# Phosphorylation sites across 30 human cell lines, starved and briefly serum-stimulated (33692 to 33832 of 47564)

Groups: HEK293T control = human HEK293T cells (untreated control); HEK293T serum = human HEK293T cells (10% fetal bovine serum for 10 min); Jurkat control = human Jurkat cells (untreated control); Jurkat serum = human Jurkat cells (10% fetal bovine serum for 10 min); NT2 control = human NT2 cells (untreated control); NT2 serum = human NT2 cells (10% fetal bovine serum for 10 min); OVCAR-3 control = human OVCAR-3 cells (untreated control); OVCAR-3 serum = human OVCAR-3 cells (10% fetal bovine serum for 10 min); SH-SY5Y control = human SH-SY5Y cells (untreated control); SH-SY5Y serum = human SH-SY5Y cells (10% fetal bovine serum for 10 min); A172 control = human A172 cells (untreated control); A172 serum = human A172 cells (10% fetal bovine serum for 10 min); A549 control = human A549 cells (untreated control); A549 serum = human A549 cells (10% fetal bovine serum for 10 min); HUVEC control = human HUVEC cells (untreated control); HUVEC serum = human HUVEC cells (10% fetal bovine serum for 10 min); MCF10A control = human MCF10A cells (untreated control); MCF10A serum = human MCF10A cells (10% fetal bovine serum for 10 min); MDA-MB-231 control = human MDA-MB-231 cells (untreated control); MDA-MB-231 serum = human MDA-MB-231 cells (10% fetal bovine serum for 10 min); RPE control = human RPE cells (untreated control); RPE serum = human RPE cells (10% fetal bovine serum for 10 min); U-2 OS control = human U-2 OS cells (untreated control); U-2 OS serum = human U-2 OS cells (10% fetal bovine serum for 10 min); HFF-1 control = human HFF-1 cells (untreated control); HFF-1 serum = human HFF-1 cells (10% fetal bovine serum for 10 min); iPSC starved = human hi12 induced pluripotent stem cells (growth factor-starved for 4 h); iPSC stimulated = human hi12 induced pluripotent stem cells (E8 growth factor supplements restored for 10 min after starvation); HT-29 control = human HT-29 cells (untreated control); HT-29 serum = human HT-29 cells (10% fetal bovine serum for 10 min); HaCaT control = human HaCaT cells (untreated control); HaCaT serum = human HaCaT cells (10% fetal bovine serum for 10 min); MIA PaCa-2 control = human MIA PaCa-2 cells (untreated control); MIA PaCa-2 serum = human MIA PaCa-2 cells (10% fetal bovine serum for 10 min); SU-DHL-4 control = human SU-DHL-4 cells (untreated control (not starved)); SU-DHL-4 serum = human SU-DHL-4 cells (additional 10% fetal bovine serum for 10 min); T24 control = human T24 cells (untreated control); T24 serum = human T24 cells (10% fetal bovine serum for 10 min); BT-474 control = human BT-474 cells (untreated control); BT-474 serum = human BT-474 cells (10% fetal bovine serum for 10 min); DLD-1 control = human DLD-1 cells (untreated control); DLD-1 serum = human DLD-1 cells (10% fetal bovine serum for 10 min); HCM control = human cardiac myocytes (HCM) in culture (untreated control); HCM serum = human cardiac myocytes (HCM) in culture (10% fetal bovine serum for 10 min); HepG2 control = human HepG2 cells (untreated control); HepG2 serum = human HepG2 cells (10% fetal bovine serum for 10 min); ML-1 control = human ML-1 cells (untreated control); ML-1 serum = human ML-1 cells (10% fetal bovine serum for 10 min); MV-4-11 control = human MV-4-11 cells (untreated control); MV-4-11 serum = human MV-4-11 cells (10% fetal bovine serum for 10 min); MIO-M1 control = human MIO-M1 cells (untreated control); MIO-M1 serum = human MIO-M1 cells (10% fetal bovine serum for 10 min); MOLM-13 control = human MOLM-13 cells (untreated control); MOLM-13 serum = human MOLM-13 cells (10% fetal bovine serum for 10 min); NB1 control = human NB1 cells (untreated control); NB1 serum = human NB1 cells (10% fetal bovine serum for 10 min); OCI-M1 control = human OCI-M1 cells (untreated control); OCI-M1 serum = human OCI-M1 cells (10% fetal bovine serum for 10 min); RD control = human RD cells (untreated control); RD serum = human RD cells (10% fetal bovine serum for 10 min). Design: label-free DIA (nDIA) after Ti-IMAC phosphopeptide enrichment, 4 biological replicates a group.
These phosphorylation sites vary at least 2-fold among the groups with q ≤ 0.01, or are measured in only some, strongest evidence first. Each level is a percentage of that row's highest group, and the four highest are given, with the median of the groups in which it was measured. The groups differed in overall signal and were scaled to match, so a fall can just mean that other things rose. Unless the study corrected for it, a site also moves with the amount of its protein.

| gene | residue | accession | name | levels |
| --- | --- | --- | --- | --- |
| SNW1 | S446 | Q13573 | SNW domain-containing protein 1 | SH-SY5Y serum (100), SH-SY5Y control (87), NB1 control (63), NB1 serum (42), median of 14 (33) |
| ATRX | S750 | P46100 | Transcriptional regulator ATRX | SH-SY5Y serum (100), SH-SY5Y control (85), A549 control (83), A549 serum (77), median of 54 (36) |
| SDE2 | S297 | Q6IQ49 | Splicing regulator SDE2 | MIO-M1 serum (100), OCI-M1 serum (98), MIO-M1 control (57), SH-SY5Y serum (29), median of 24 (10) |
| FLOT2 | Y241 | Q14254 | Flotillin-2 | BT-474 control (100), BT-474 serum (63), MCF10A serum (5), MCF10A control (3) |
| OBI1 | S592 | Q5W0B1 | ORC ubiquitin ligase 1 | T24 control (100), T24 serum (67), Jurkat control (14), Jurkat serum (3) |
| COL17A1 | S150 | Q9UMD9 | Collagen alpha-1(XVII) chain | HT-29 serum (100), HT-29 control (92), MCF10A control (83), HaCaT control (70), median of 10 (26) |
| PRKD3 | S364 | O94806 | Serine/threonine-protein kinase D3 | SU-DHL-4 serum (100), OVCAR-3 serum (68), OVCAR-3 control (32), SU-DHL-4 control (19), median of 6 (19) |
| FAM83B | T907 | Q5T0W9 | Protein FAM83B | OVCAR-3 control (100), HT-29 control (91), BT-474 serum (80), BT-474 control (79), median of 10 (66) |
| RPL32 | S72 | P62910 | Large ribosomal subunit protein eL32 | HUVEC control (100), HUVEC serum (12), MV-4-11 control (2), MV-4-11 serum (<1) |
| PHACTR3 | S446 | Q96KR7 | Phosphatase and actin regulator 3 | MIO-M1 serum (100), MOLM-13 control (97), MOLM-13 serum (49), NB1 serum (44), median of 10 (28) |
| ZBTB21 | S348 | Q9ULJ3 | Zinc finger and BTB domain-containing protein 21 | T24 control (100), DLD-1 serum (67), T24 serum (48), DLD-1 control (1) |
| MLLT6 | S352 | P55198 | Protein AF-17 | BT-474 control (100), BT-474 serum (98), HT-29 control (29), HT-29 serum (<1) |
| P2RY8 | S327 | Q86VZ1 | S-geranylgeranyl-glutathione receptor P2RY8 | SU-DHL-4 control (100), SU-DHL-4 serum (57), MOLM-13 control (9), MOLM-13 serum (8), median of 8 (3) |
| TLN1 | S429 | Q9Y490 | Talin-1 | HCM serum (100), HFF-1 serum (42), MIO-M1 serum (40), ML-1 control (34), median of 12 (9) |
| UBE4B | S314 | O95155 | Ubiquitin conjugation factor E4 B | MIO-M1 serum (100), MIO-M1 control (31), SH-SY5Y serum (10), SH-SY5Y control (<1) |
| ATP2A3 | S25 | Q93084 | Sarcoplasmic/endoplasmic reticulum calcium ATPase 3 | SU-DHL-4 serum (100), SU-DHL-4 control (55), BT-474 control (50), Jurkat control (40), median of 8 (38) |
| DAGLB | S584 | Q8NCG7 | Diacylglycerol lipase-beta | U-2 OS serum (100), U-2 OS control (56), MIA PaCa-2 serum (55), NB1 serum (55), median of 26 (11) |
| ATF7 | S97 | P17544 | Cyclic AMP-dependent transcription factor ATF-7 | SU-DHL-4 serum (100), RPE control (98), RD control (89), ML-1 control (85), median of 60 (53) |
| CNKSR1 | S568 | Q969H4 | Connector enhancer of kinase suppressor of ras 1 | MCF10A serum (100), OVCAR-3 serum (95), MCF10A control (3), OVCAR-3 control (2) |
| KMT2D | S1270 | O14686 | Histone-lysine N-methyltransferase 2D | U-2 OS serum (100), SH-SY5Y serum (100), SU-DHL-4 serum (88), MCF10A serum (77), median of 12 (25) |
| DIS3 | S730 | Q9Y2L1 | Exosome complex exonuclease RRP44 | HepG2 serum (100), MOLM-13 serum (97), MOLM-13 control (86), HepG2 control (82), median of 10 (44) |
| PDE4A | S85 | P27815 | 3',5'-cyclic-AMP phosphodiesterase 4A | OCI-M1 control (100), SU-DHL-4 serum (96), OCI-M1 serum (92), SU-DHL-4 control (77), median of 12 (42) |
| UBN2 | S1060 | Q6ZU65 | Ubinuclein-2 | SH-SY5Y control (100), SH-SY5Y serum (85), iPSC stimulated (4), iPSC starved (1) |
| ARHGEF19 | S197 | Q8IW93 | Rho guanine nucleotide exchange factor 19 | iPSC stimulated (100), iPSC starved (85), BT-474 serum (48), BT-474 control (47), median of 12 (30) |
| ESCO1 | S279 | Q5FWF5 | N-acetyltransferase ESCO1 | BT-474 serum (100), Jurkat serum (74), BT-474 control (65), HaCaT control (47), median of 34 (12) |
| NPAT | S659 | Q14207 | Protein NPAT | SU-DHL-4 serum (100), SU-DHL-4 control (68), Jurkat control (22), SH-SY5Y control (16), median of 10 (7) |
| STAC | S27 | Q99469 | SH3 and cysteine-rich domain-containing protein | SH-SY5Y serum (100), SH-SY5Y control (97), HaCaT control (35), NB1 control (27), median of 20 (12) |
| RBMXL1 | S174 | Q96E39 | RNA binding motif protein, X-linked-like-1 | HCM serum (100), HCM control (30), RD serum (25), ML-1 serum (23), median of 8 (14) |
| CHD4 | S1349 | Q14839 | Chromodomain-helicase-DNA-binding protein 4 | SU-DHL-4 serum (100), SU-DHL-4 control (58), MIA PaCa-2 serum (16), SH-SY5Y serum (15), median of 8 (14) |
| ZHX2 | S719 | Q9Y6X8 | Zinc fingers and homeoboxes protein 2 | BT-474 control (100), BT-474 serum (48), ML-1 serum (45), ML-1 control (41), median of 6 (41) |
| FLNC | S2586 | Q14315 | Filamin-C | RD serum (100), RD control (96), ML-1 serum (11), ML-1 control (10), median of 6 (10) |
| TBC1D9B | S427 | Q66K14 | TBC1 domain family member 9B | Jurkat serum (100), Jurkat control (1) |
| ZFHX3 | T3401 | Q15911 | Zinc finger homeobox protein 3 | SH-SY5Y control (100), BT-474 control (93), BT-474 serum (81), NB1 control (79), median of 20 (40) |
| ZC3H13 | T263 and/or S265 | Q5T200 | Zinc finger CCCH domain-containing protein 13 | HEK293T control (100), SU-DHL-4 control (98), NT2 control (96), SU-DHL-4 serum (91), median of 60 (60) |
| DOP1B | T648 | Q9Y3R5 | Protein DOP1B | HFF-1 control (100), OVCAR-3 control (7), NB1 serum (6), HUVEC serum (5), median of 10 (4) |
| ZBTB5 | S215 | O15062 | Zinc finger and BTB domain-containing protein 5 | NB1 control (100), NB1 serum (93), U-2 OS serum (7), OCI-M1 serum (2), median of 6 (2) |
| IRF2BP1 | Y130 | Q8IU81 | Interferon regulatory factor 2-binding protein 1 | MV-4-11 serum (100), MOLM-13 serum (83), MV-4-11 control (69), NT2 control (10), median of 6 (10) |
| TICRR | T1174 | Q7Z2Z1 | Treslin | Jurkat control (100), HEK293T control (88), Jurkat serum (74), HEK293T serum (1) |
| PARP10 | S925 | Q53GL7 | Protein mono-ADP-ribosyltransferase PARP10 | ML-1 control (100), ML-1 serum (98), T24 control (67), OCI-M1 control (25), median of 12 (18) |
| IRX4 | S473 | P78413 | Iroquois-class homeodomain protein IRX-4 | HaCaT serum (100), HaCaT control (<1) |
| C15orf39 | S322 | Q6ZRI6 | Uncharacterized protein C15orf39 | MV-4-11 serum (100), MV-4-11 control (97), HEK293T control (6), HEK293T serum (2) |
| USP8 | S719 | P40818 | Ubiquitin carboxyl-terminal hydrolase 8 | MCF10A control (100), MCF10A serum (<1) |
| UBL7 | S211 | Q96S82 | Ubiquitin-like protein 7 | HCM serum (100), U-2 OS serum (66), OVCAR-3 serum (20), RPE serum (14), median of 16 (6) |
| ANKRD11 | Y1821 | Q6UB99 | Ankyrin repeat domain-containing protein 11 | HEK293T control (100), HepG2 control (82), A549 serum (64), NB1 serum (55), median of 18 (20) |
| QSER1 | T1248 | Q2KHR3 | Glutamine and serine-rich protein 1 | HaCaT serum (100), NB1 control (72), HaCaT control (57), iPSC stimulated (45), median of 16 (16) |
| ELK3 | S243 | P41970 | ETS domain-containing protein Elk-3 | HUVEC control (100), T24 control (56), HUVEC serum (42), MDA-MB-231 control (24), median of 6 (24) |
| ARID1A | Y1319 | O14497 | AT-rich interactive domain-containing protein 1A | SH-SY5Y control (100), SH-SY5Y serum (52), SU-DHL-4 control (10), Jurkat control (8), median of 8 (4) |
| LASP1 | S167 | Q14847 | LIM and SH3 domain protein 1 | BT-474 serum (100), BT-474 control (85), ML-1 serum (36), ML-1 control (1) |
| ANK1 | S1387 | P16157 | Ankyrin-1 | HFF-1 serum (100), HFF-1 control (1) |
| SGPL1 | Y550 | O95470 | Sphingosine-1-phosphate lyase 1 | HaCaT control (100), HaCaT serum (85), OVCAR-3 control (78), HEK293T serum (76), median of 26 (17) |
| HECW1 | S42 | Q76N89 | E3 ubiquitin-protein ligase HECW1 | HFF-1 serum (100), HFF-1 control (45), A549 serum (5), A549 control (2) |
| HIRIP3 | S104 | Q9BW71 | HIRA-interacting protein 3 | Jurkat serum (100), OCI-M1 control (61), Jurkat control (58), SU-DHL-4 serum (26), median of 8 (10) |
| RHBDF2 | S10 | Q6PJF5 | Inactive rhomboid protein 2 | OVCAR-3 serum (100), MCF10A serum (61), OVCAR-3 control (60), T24 serum (32), median of 8 (24) |
| ERI1 | S62 | Q8IV48 | 3'-5' exoribonuclease 1 | MIA PaCa-2 serum (100), A549 control (81), MIA PaCa-2 control (70), A172 serum (65), median of 16 (19) |
| TRIM25 | Y278 | Q14258 | E3 ubiquitin/ISG15 ligase TRIM25 | SU-DHL-4 control (100), SU-DHL-4 serum (83), MV-4-11 serum (78), MV-4-11 control (56), median of 10 (46) |
| ILKAP | S13 | Q9H0C8 | Integrin-linked kinase-associated serine/threonine phosphatase 2C | MIA PaCa-2 serum (100), DLD-1 serum (98), HFF-1 serum (89), RPE serum (83), median of 60 (55) |
| DLG1 | S635 | Q12959 | Disks large homolog 1 | U-2 OS serum (100), NT2 serum (81), ML-1 control (75), U-2 OS control (74), median of 18 (42) |
| MYL10 | S45 | Q9BUA6 | Myosin regulatory light chain 10 | HCM control (100), MIO-M1 control (79), MOLM-13 control (32), OCI-M1 control (22), median of 12 (16) |
| PDCD4 | T93 | Q53EL6 | Programmed cell death protein 4 | SH-SY5Y control (100), SH-SY5Y serum (71), OVCAR-3 control (60), OVCAR-3 serum (3) |
| ESYT1 | T896 | Q9BSJ8 | Extended synaptotagmin-1 | RD serum (100), HCM control (95), MOLM-13 control (81), RD control (73), median of 10 (38) |
| PPIL4 | S204 | Q8WUA2 | Peptidyl-prolyl cis-trans isomerase-like 4 | HaCaT control (100), MIA PaCa-2 serum (79), MIA PaCa-2 control (52), HaCaT serum (50), median of 18 (14) |
| EEPD1 | S225 | Q7L9B9 | Endonuclease/exonuclease/phosphatase family domain-containing protein 1 | SU-DHL-4 serum (100), SU-DHL-4 control (37), U-2 OS serum (19), U-2 OS control (6), median of 6 (6) |
| HLA-A | S343 | P04439 | HLA class I histocompatibility antigen, A alpha chain | HCM control (100), HUVEC control (49), OCI-M1 control (42), T24 serum (36), median of 22 (14) |
| FNBP4 | Y814 | Q8N3X1 | Formin-binding protein 4 | SU-DHL-4 serum (100), SU-DHL-4 control (91), SH-SY5Y control (24), HEK293T control (23), median of 8 (20) |
| HUWE1 | S2527 | Q7Z6Z7 | E3 ubiquitin-protein ligase HUWE1 | OVCAR-3 control (100), OVCAR-3 serum (94), BT-474 serum (59), BT-474 control (57), median of 12 (25) |
| CACNA1B | S2256 | Q00975 | Voltage-dependent N-type calcium channel subunit alpha-1B | NB1 control (100), NB1 serum (93), SH-SY5Y control (11), SH-SY5Y serum (10) |
| NHSL3 | S418 | Q9P206 | NHS-like protein 3 | MCF10A control (100), MCF10A serum (87), HaCaT control (57), HaCaT serum (41), median of 8 (9) |
| RSL1D1 | S90 | O76021 | Ribosomal L1 domain-containing protein 1 | HepG2 serum (100), HepG2 control (76), Jurkat serum (33), HEK293T serum (31), median of 10 (24) |
| SON | S1769 | P18583 | Protein SON | HepG2 serum (100), RPE control (98), HepG2 control (97), RPE serum (96), median of 60 (68) |
| KAT7 | S53 | O95251 | Histone acetyltransferase KAT7 | NT2 control (100), Jurkat control (87), SU-DHL-4 serum (57), HEK293T control (46), median of 10 (4) |
| ANKRD13D | S601 | Q6ZTN6 | Ankyrin repeat domain-containing protein 13D | MIO-M1 control (100), BT-474 control (90), HFF-1 control (73), RPE control (68), median of 18 (19) |
| ATF6B | S306 | Q99941 | Cyclic AMP-dependent transcription factor ATF-6 beta | MIO-M1 serum (100), OVCAR-3 serum (45), OVCAR-3 control (42), MIA PaCa-2 serum (10), median of 10 (6) |
| CIT | T1144 | O14578 | Citron Rho-interacting kinase | OVCAR-3 serum (100), OVCAR-3 control (1) |
| SPTBN4 | S2272 | Q9H254 | Spectrin beta chain, non-erythrocytic 4 | NB1 serum (100), NB1 control (67), HEK293T control (6), OCI-M1 control (5), median of 6 (5) |
| PHC3 | S655 | Q8NDX5 | Polyhomeotic-like protein 3 | A172 serum (100), A172 control (<1) |
| CACNG4 | S255 | Q9UBN1 | Voltage-dependent calcium channel gamma-4 subunit | BT-474 serum (100), SH-SY5Y control (77), BT-474 control (52), SH-SY5Y serum (49), median of 10 (14) |
| LRRC8B | T497 | Q6P9F7 | Volume-regulated anion channel subunit LRRC8B | SH-SY5Y serum (100), SH-SY5Y control (<1) |
| RCC1 | S336 | P18754 | Regulator of chromosome condensation | HEK293T serum (100), HEK293T control (92), Jurkat serum (85), OCI-M1 control (84), median of 18 (51) |
| SCIN | S395 | Q9Y6U3 | Scinderin | ML-1 serum (100), ML-1 control (2) |
| C6orf132 | S1060 | Q5T0Z8 | Uncharacterized protein C6orf132 | OVCAR-3 control (100), OVCAR-3 serum (98), BT-474 control (15), MCF10A serum (6), median of 6 (6) |
| NEFL | S58 | P07196 | Neurofilament light polypeptide | NB1 control (100), NB1 serum (4) |
| AHNAK2 | S1680 | Q8IVF2 | Protein AHNAK2 | HCM control (100), MIO-M1 control (33), HCM serum (22), A172 control (17), median of 8 (9) |
| RCSD1 | S83 | Q6JBY9 | CapZ-interacting protein | SU-DHL-4 control (100), Jurkat control (98), SU-DHL-4 serum (87), Jurkat serum (5) |
| PDGFRA | Y958 | P16234 | Platelet-derived growth factor receptor alpha | HCM serum (100), HCM control (24), HFF-1 serum (4), HFF-1 control (2) |
| CYS1 | S128 | Q717R9 | Cystin-1 | MIO-M1 serum (100), HFF-1 serum (62), MIO-M1 control (49), T24 control (39), median of 8 (34) |
| URI1 | T504 | O94763 | Unconventional prefoldin RPB5 interactor 1 | A172 control (100), NB1 control (82), A172 serum (62), HepG2 serum (56), median of 8 (40) |
| GCN1 | S2612 | Q92616 | Stalled ribosome sensor GCN1 | SU-DHL-4 control (100), OCI-M1 control (80), OCI-M1 serum (71), SU-DHL-4 serum (61), median of 12 (28) |
| GALK2 | S208 | Q01415 | N-acetylgalactosamine kinase | OCI-M1 serum (100), OCI-M1 control (96), MOLM-13 control (66), MOLM-13 serum (62), median of 22 (26) |
| SRSF11 | S231 | Q05519 | Serine/arginine-rich splicing factor 11 | DLD-1 control (100), DLD-1 serum (71), HT-29 serum (21), BT-474 serum (19), median of 12 (14) |
| CUX1 | S974 | P39880 | Homeobox protein cut-like 1 | SU-DHL-4 control (100), SU-DHL-4 serum (80), SH-SY5Y control (7), SH-SY5Y serum (2) |
| RSF1 | Y1363 | Q96T23 | Remodeling and spacing factor 1 | A172 serum (100), A172 control (93), MIA PaCa-2 control (86), MIA PaCa-2 serum (79), median of 8 (48) |
| SORBS1 | S325 | Q9BX66 | Sorbin and SH3 domain-containing protein 1 | HepG2 serum (100), HepG2 control (59), iPSC starved (45), T24 control (40), median of 16 (17) |
| CGN | T295 | Q9P2M7 | Cingulin | iPSC stimulated (100), OVCAR-3 control (86), NT2 control (68), HEK293T control (37), median of 10 (18) |
| ELF2 | T374 | Q15723 | ETS-related transcription factor Elf-2 | DLD-1 control (100), HT-29 control (78), HT-29 serum (53), MV-4-11 serum (53), median of 10 (21) |
| PRICKLE1 | S597 | Q96MT3 | Prickle-like protein 1 | NT2 serum (100), NT2 control (43), OVCAR-3 serum (41), OVCAR-3 control (24), median of 6 (24) |
| MTUS1 | S183 | Q9ULD2 | Microtubule-associated tumor suppressor 1 | A549 serum (100), OVCAR-3 serum (49), A549 control (19), OVCAR-3 control (11), median of 6 (11) |
| MAP3K11 | S693 | Q16584 | Mitogen-activated protein kinase kinase kinase 11 | MV-4-11 serum (100), HUVEC control (72), MV-4-11 control (67), NB1 serum (56), median of 18 (26) |
| SIPA1L3 | S1677 | O60292 | Signal-induced proliferation-associated 1-like protein 3 | OVCAR-3 serum (100), OVCAR-3 control (48), BT-474 serum (24), BT-474 control (15), median of 8 (8) |
| AFF4 | S595 | Q9UHB7 | AF4/FMR2 family member 4 | HaCaT serum (100), T24 control (17), T24 serum (7), HaCaT control (<1) |
| PRR36 | T286 | Q9H6K5 | Proline-rich protein 36 | iPSC starved (100), iPSC stimulated (96), NB1 control (86), SH-SY5Y control (78), median of 10 (42) |
| ZFHX3 | S3677 | Q15911 | Zinc finger homeobox protein 3 | BT-474 control (100), SH-SY5Y control (95), BT-474 serum (64), U-2 OS control (50), median of 20 (15) |
| ZNF511 | S183 | Q8NB15 | Zinc finger protein 511 | OVCAR-3 control (100), Jurkat serum (33), OVCAR-3 serum (31), HUVEC control (26), median of 12 (19) |
| HRC | S431 | P23327 | Sarcoplasmic reticulum histidine-rich calcium-binding protein | RD serum (100), RD control (68), HepG2 serum (11), HepG2 control (6) |
| HDGF | S199 | P51858 | Hepatoma-derived growth factor | MCF10A serum (100), SU-DHL-4 control (67), MV-4-11 serum (64), SU-DHL-4 serum (57), median of 32 (12) |
| PHF20 | S569 | Q9BVI0 | PHD finger protein 20 | Jurkat serum (100), OCI-M1 control (74), Jurkat control (71), SU-DHL-4 control (66), median of 22 (21) |
| PLCG1 | S451 | P19174 | 1-phosphatidylinositol 4,5-bisphosphate phosphodiesterase gamma-1 | Jurkat serum (100), Jurkat control (74), iPSC stimulated (69), SU-DHL-4 control (58), median of 12 (22) |
| ZC3H4 | T519 | Q9UPT8 | Zinc finger CCCH domain-containing protein 4 | HUVEC control (100), A549 control (82), HUVEC serum (76), SU-DHL-4 control (75), median of 14 (60) |
| MEOX2 | S155 | P50222 | Homeobox protein MOX-2 | MIO-M1 control (100), MIO-M1 serum (89), HCM control (11), HCM serum (1) |
| PARP10 | S663 | Q53GL7 | Protein mono-ADP-ribosyltransferase PARP10 | T24 serum (100), HUVEC serum (73), MV-4-11 serum (54), HaCaT serum (52), median of 18 (21) |
| LCK | S94 | P06239 | Tyrosine-protein kinase Lck | Jurkat serum (100), Jurkat control (64), SU-DHL-4 serum (6), iPSC stimulated (6), median of 6 (6) |
| SYNPO2 | S712 | Q9UMS6 | Synaptopodin-2 | HFF-1 control (100), HFF-1 serum (37), HCM control (33), HCM serum (13), median of 8 (9) |
| PTK2 | Y898 | Q05397 | Focal adhesion kinase 1 | HT-29 control (100), HT-29 serum (88), HFF-1 serum (87), RPE serum (87), median of 10 (60) |
| ALKBH3 | S83 | Q96Q83 | Alpha-ketoglutarate-dependent dioxygenase alkB homolog 3 | Jurkat serum (100), MDA-MB-231 serum (75), MIO-M1 serum (63), DLD-1 serum (62), median of 22 (36) |
| YKT6 | T179 | O15498 | Synaptobrevin homolog YKT6 | SH-SY5Y control (100), NT2 serum (96), SH-SY5Y serum (22), NT2 control (<1) |
| PCDH1 | Y1022 | Q08174 | Protocadherin-1 | HaCaT serum (100), HUVEC serum (93), HUVEC control (68), MCF10A control (47), median of 6 (47) |
| DEK | T15 | P35659 | Protein DEK | iPSC starved (100), iPSC stimulated (99), MIA PaCa-2 serum (88), MIA PaCa-2 control (52), median of 12 (25) |
| RYBP | S227 | Q8N488 | RING1 and YY1-binding protein | Jurkat control (100), NT2 control (24), NT2 serum (15), Jurkat serum (8), median of 10 (6) |
| SHROOM3 | S419 | Q8TF72 | Protein Shroom3 | DLD-1 serum (100), DLD-1 control (36), ML-1 serum (32), OVCAR-3 serum (21), median of 10 (17) |
| PIK3AP1 | Y594 | Q6ZUJ8 | Phosphoinositide 3-kinase adapter protein 1 | MV-4-11 serum (100), MV-4-11 control (91), MOLM-13 control (54), SU-DHL-4 control (28), median of 8 (21) |
| FGD1 | S50 | P98174 | FYVE, RhoGEF and PH domain-containing protein 1 | A172 serum (100), U-2 OS serum (59), U-2 OS control (42), A172 control (2) |
| CCZ1B | Y279 | P86790 | Vacuolar fusion protein CCZ1 homolog B | HaCaT serum (100), HaCaT control (87), Jurkat control (32), Jurkat serum (26), median of 8 (13) |
| CKAP2 | T623 | Q8WWK9 | Cytoskeleton-associated protein 2 | MV-4-11 control (100), OVCAR-3 control (99), RD serum (90), NT2 control (86), median of 14 (66) |
| ITPR3 | S1838 | Q14573 | Inositol 1,4,5-trisphosphate-gated calcium channel ITPR3 | HT-29 control (100), HT-29 serum (83), DLD-1 serum (27), DLD-1 control (20), median of 6 (20) |
| MAP1A | S2197 | P78559 | Microtubule-associated protein 1A | ML-1 serum (100), ML-1 control (89), MIO-M1 control (29), RD control (26), median of 14 (11) |
| SLC30A10 | S402 | Q6XR72 | Calcium/manganese antiporter SLC30A10 | HepG2 serum (100), HepG2 control (59), DLD-1 control (15), DLD-1 serum (1) |
| TFE3 | S242 | P19532 | Transcription factor E3 | HFF-1 serum (100), HFF-1 control (79), A172 serum (53), A172 control (53), median of 10 (31) |
| MYBBP1A | T79 | Q9BQG0 | Myb-binding protein 1A | OCI-M1 control (100), OCI-M1 serum (85), SU-DHL-4 control (7), MOLM-13 control (5), median of 6 (5) |
| NACA | T1293 | E9PAV3 | Nascent polypeptide-associated complex subunit alpha, muscle-specific form | RD control (100), RD serum (89), NB1 control (10), NB1 serum (8), median of 6 (8) |
| RASGRP1 | S708 | O95267 | RAS guanyl-releasing protein 1 | SU-DHL-4 control (100), Jurkat control (78), Jurkat serum (66), SU-DHL-4 serum (2) |
| RBBP8NL | S392 | Q8NC74 | RBBP8 N-terminal-like protein | BT-474 serum (100), BT-474 control (87), OVCAR-3 serum (55), OVCAR-3 control (45), median of 10 (21) |
| SLC12A2 | S41 | P55011 | Solute carrier family 12 member 2 | DLD-1 control (100), HT-29 control (93), HT-29 serum (77), DLD-1 serum (70), median of 6 (70) |
| CBFA2T2 | S323 | O43439 | Protein CBFA2T2 | OCI-M1 serum (100), OCI-M1 control (82), iPSC stimulated (71), iPSC starved (47), median of 10 (12) |
| EVPL | S1667 | Q92817 | Envoplakin | HepG2 serum (100), HepG2 control (75), HaCaT control (42), HaCaT serum (39), median of 6 (39) |
| TRIM33 | S727 | Q9UPN9 | E3 ubiquitin-protein ligase TRIM33 | MDA-MB-231 control (100), HT-29 control (97), HepG2 control (60), RD control (56), median of 12 (41) |
| TSC1 | S644 | Q92574 | Hamartin | Jurkat serum (100), RD serum (86), RD control (69), Jurkat control (65), median of 16 (21) |
| TICRR | S836 | Q7Z2Z1 | Treslin | U-2 OS control (100), T24 control (99), T24 serum (79), iPSC starved (78), median of 10 (59) |
| SOWAHC | S126 | Q53LP3 | Ankyrin repeat domain-containing protein SOWAHC | MCF10A serum (100), HT-29 control (39), ML-1 serum (38), HepG2 control (25), median of 12 (12) |
| DOCK7 | Y859 | Q96N67 | Dedicator of cytokinesis protein 7 | HFF-1 serum (100), HUVEC control (50), HUVEC serum (26), A549 control (16), median of 6 (16) |
| ZDBF2 | S957 | Q9HCK1 | DBF4-type zinc finger-containing protein 2 | NB1 serum (100), NT2 serum (60), SH-SY5Y serum (39), NT2 control (35), median of 6 (35) |
| PTPN1 | S205 | P18031 | Tyrosine-protein phosphatase non-receptor type 1 | OCI-M1 control (100), OCI-M1 serum (79), ML-1 control (64), SU-DHL-4 serum (64), median of 22 (25) |
| DVL2 | T364 | O14641 | Segment polarity protein dishevelled homolog DVL-2 | MIO-M1 serum (100), ML-1 control (67), RD control (65), MIO-M1 control (56), median of 8 (46) |